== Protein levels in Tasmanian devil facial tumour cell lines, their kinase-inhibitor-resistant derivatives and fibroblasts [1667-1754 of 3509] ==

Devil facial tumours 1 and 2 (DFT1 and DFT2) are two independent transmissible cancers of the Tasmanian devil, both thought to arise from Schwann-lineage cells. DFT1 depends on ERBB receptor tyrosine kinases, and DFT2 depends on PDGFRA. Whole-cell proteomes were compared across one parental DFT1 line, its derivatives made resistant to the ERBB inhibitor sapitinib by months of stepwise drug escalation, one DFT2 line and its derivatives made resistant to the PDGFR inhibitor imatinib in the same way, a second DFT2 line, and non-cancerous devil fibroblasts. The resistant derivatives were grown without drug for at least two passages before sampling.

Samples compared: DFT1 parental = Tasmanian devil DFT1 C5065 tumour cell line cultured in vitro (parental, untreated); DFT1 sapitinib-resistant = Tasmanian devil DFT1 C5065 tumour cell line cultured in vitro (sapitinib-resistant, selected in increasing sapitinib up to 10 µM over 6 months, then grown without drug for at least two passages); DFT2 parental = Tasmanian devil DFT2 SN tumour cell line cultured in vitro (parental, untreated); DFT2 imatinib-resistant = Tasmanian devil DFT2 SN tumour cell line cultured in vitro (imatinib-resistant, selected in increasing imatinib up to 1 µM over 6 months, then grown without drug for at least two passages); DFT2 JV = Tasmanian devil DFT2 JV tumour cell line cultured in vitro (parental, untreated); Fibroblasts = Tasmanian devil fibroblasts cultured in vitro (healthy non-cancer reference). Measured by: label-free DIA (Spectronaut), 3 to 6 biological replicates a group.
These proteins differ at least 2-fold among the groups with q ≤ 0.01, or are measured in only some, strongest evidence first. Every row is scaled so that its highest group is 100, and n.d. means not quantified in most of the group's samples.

Gene name	Accession	Protein	DFT1 parental	DFT1 sapitinib-resistant	DFT2 parental	DFT2 imatinib-resistant	DFT2 JV	Fibroblasts
IGSF3	A0A7N4NJJ9	Immunoglobulin superfamily member 3	64	92	50	55	100	23
CPNE3	G3VWY6	Copine 3	93	100	71	65	63	42
RETREG1	G3VSF3	Reticulophagy regulator 1	35	51	53	100	65	n.d.
MRPS7	G3X290	Mitochondrial ribosomal protein S7	98	100	58	56	63	38
ODR4	G3WS48	Protein odr-4 homolog	47	35	69	85	84	100
TFIP11	G3WMC4	Tuftelin-interacting protein 11	100	82	55	67	54	39
TIA1	G3WGZ2	TIA1 cytotoxic granule associated RNA binding protein	42	48	100	97	93	91
SERPINC1	G3VYH9	Antithrombin-III	66	100	36	60	98	22
ARF4	A0A7N4NQ58	ADP-ribosylation factor	46	49	50	40	52	100
TMEM61	A0A7N4V7T3	Transmembrane protein 61	14	44	34	100	67	n.d.
EML4	G3WFN5	EMAP like 4	55	59	100	84	72	45
COMT	G3VLJ9	Catechol O-methyltransferase	31	26	36	47	52	100
USO1	A0A7N4V244	USO1 vesicle transport factor	71	76	51	45	50	100
INPP5K	A0A7N4PFP6	phosphoinositide 5-phosphatase	100	92	53	44	50	80
OS9	G3W4I2	Endoplasmic reticulum lectin	78	100	40	58	50	60
SEC61G	G3WGP8	Protein transport protein Sec61 subunit gamma	41	36	34	30	50	100
CHAMP1	A0A7N4NM49	C2H2-type domain-containing protein	100	75	65	77	74	33
KEAP1	A0A7N4V479	Kelch-like ECH-associated protein 1	42	31	71	75	75	100
ADA	G3W4S2	Adenosine deaminase	100	63	58	51	53	25
HSPA14	G3X250	Heat shock protein family A (Hsp70) member 14	66	71	50	54	45	100
TBC1D1	G3WJ39	TBC1 domain family member 1	35	40	82	65	100	76
NES	A0A7N4UZI0	IF rod domain-containing protein	43	49	100	88	77	34
AVL9	G3VGN1	AVL9 cell migration associated	90	100	44	40	45	68
NDST1	G3X0Z8	[heparan sulfate]-glucosamine N-sulfotransferase	100	83	91	70	71	30
PTPN14	G3WYL2	Tyrosine-protein phosphatase non-receptor type	21	n.d.	21	21	35	100
FBXW11	A0A7N4NZL0	F-box and WD repeat domain containing 11	98	100	45	49	48	50
TBC1D22A	G3W4W3	Rab-GAP TBC domain-containing protein	85	100	53	45	44	45
ETF1	A0A7N4PT35	Eukaryotic peptide chain release factor subunit 1	43	47	75	82	61	100
FKBP7	G3W8V4	peptidylprolyl isomerase	n.d.	n.d.	32	43	33	100
C12orf29	A0A7N4PAV1	RNA ligase 1	98	100	37	50	26	63
CHCHD6	G3WIZ1	Coiled-coil-helix-coiled-coil-helix domain containing 6	100	96	71	36	84	31
FSD1	A0A7N4NGB4	Fibronectin type III and SPRY domain containing 1	24	24	27	28	23	100
GOLT1B	A0A7N4P8H4	Golgi transport 1B	50	42	36	43	44	100
A0A7N4PM80	A0A7N4PM80	PWWP domain-containing protein	100	100	27	43	40	33
GFM1	G3WZV0	Elongation factor G, mitochondrial	100	93	47	56	49	93
TRIM28	A0A7N4P2X3	Tripartite motif containing 28	83	74	100	97	77	43
ACSS2	A0A7N4P524	propionate--CoA ligase	34	41	46	37	40	100
RUSF1	G3WLT7	RUS family member 1	43	42	50	31	49	100
A0A7N4PLL5	A0A7N4PLL5	VWFA domain-containing protein	n.d.	n.d.	39	13	81	100
ATP9A	A0A7N4V3Z9	Phospholipid-transporting ATPase	32	29	47	37	39	100
PHKB	A0A7N4NSM7	Phosphorylase b kinase regulatory subunit	44	51	100	90	83	78
CLASP1	A0A7N4P2P2	Cytoplasmic linker associated protein 1	64	62	87	100	79	45
DNAAF9	A0A7N4PZA9	Cilia and flagella associated protein 61	82	100	62	45	78	37
ABR	A0A7N4NP34	ABR activator of RhoGEF and GTPase	40	52	64	64	65	100
PLA2G7	G3WVU9	1-alkyl-2-acetylglycerophosphocholine esterase	27	27	76	100	83	33
GLT8D1	G3VUZ0	Glycosyltransferase 8 domain containing 1	53	57	33	44	37	100
NME3	A0A7N4PZZ1	Nucleoside diphosphate kinase	49	46	89	100	88	54
FASTKD3	G3VW36	FAST kinase domains 3	100	80	33	36	28	20
BPGM	A0A7N4V4D3	Phosphoglycerate mutase	19	25	10	11	16	100
MON1B	G3W2R9	Vacuolar fusion protein MON1 homolog	33	33	65	55	68	100
MRPL39	G3WFQ1	TGS domain-containing protein	48	56	97	100	89	64
BEND3	A0A7N4PSY2	BEN domain containing 3	28	34	90	100	75	n.d.
C7orf50	A0A7N4PRZ7	Chromosome 7 open reading frame 50	68	41	82	100	63	32
FNTB	A0A7N4P546	Protein farnesyltransferase subunit beta	50	45	91	100	77	76
ACTR3	G3WIY5	Uncharacterized protein	45	44	66	57	67	100
UNC45A	A0A7N4PNJ7	Unc-45 myosin chaperone A	41	40	40	42	44	100
TERF2	G3WL30	Telomeric repeat binding factor 2	50	45	95	94	100	43
CEP43	G3WEH2	Centrosomal protein 43	45	45	34	49	41	100
CAST	G3VLJ8	Calpastatin	38	34	75	63	57	100
NAPRT	A0A7N4UZV0	Nicotinate phosphoribosyltransferase	46	78	23	n.d.	18	100
RTN4	A0A7N4PGL6	Reticulon	78	100	53	49	51	38
AGPAT4	G3VUK2	1-acylglycerol-3-phosphate O-acyltransferase 4	46	38	59	76	91	100
MRPS10	A0A7N4NQT6	Small ribosomal subunit protein uS10m	99	100	53	45	38	36
TMTC3	A0A7N4PYD2	dolichyl-phosphate-mannose--protein mannosyltransferase	89	76	45	55	49	100
DCAF1	A0A7N4NXI3	DDB1 and CUL4 associated factor 1	100	83	47	41	63	48
C2CD2L	A0A7N4PTE7	C2CD2 like	53	61	42	33	40	100
TATDN1	G3VY17	TatD DNase domain containing 1	42	56	100	81	79	100
RMND1	A0A7N4NI70	Required for meiotic nuclear division 1 homolog	68	100	22	43	48	40
MEMO1	G3VLG9	Protein MEMO1	45	44	96	100	82	92
TATDN3	A0A7N4PTA7	TatD DNase domain containing 3	21	22	35	33	33	100
ISCA2	A0A7N4PQ21	Iron-sulfur cluster assembly 2	100	93	54	49	44	37
NMT2	G3WRT6	Glycylpeptide N-tetradecanoyltransferase	40	49	81	82	70	100
ESYT1	G3VR80	Extended synaptotagmin 1	85	100	67	35	65	79
TMED1	A0A7N4P095	GOLD domain-containing protein	31	32	100	82	79	56
SLC36A4	G3W8B1	Solute carrier family 36 member 4	32	38	91	100	89	62
GTPBP3	A0A7N4NSM2	GTP binding protein 3, mitochondrial	100	83	63	68	70	34
CPEB4	A0A7N4PAA6	Cytoplasmic polyadenylation element binding protein 4	84	100	44	42	40	32
NDUFB3	G3WKB3	NADH dehydrogenase [ubiquinone] 1 beta subcomplex subunit 3	37	56	96	100	99	99
CERT1	A0A7N4PLI1	Ceramide transfer protein	75	100	40	41	60	59
LOC100914950	A0A7N4NQN2	AAA+ ATPase domain-containing protein	100	97	87	85	90	38
SRRM2	A0A7N4PK06	Spt5 C-terminal domain-containing protein	47	48	100	95	86	57
SLC2A4	A0A7N4P129	Solute carrier family 2, facilitated glucose transporter member 4	100	87	8	n.d.	n.d.	41
RNF130	G3W2V8	RING-type domain-containing protein	41	28	39	100	44	12
POLRMT	A0A7N4PKM9	DNA-directed RNA polymerase	71	73	40	50	46	100
DNM2	G3VWD6	dynamin GTPase	43	43	67	58	77	100
SHPK	A0A7N4P5K5	Sedoheptulokinase	n.d.	n.d.	60	26	47	100
ATP8B2	G3WJX9	Phospholipid-transporting ATPase	16	n.d.	49	100	88	77
NOL3	G3WBP8	CARD domain-containing protein	n.d.	14	n.d.	n.d.	10	100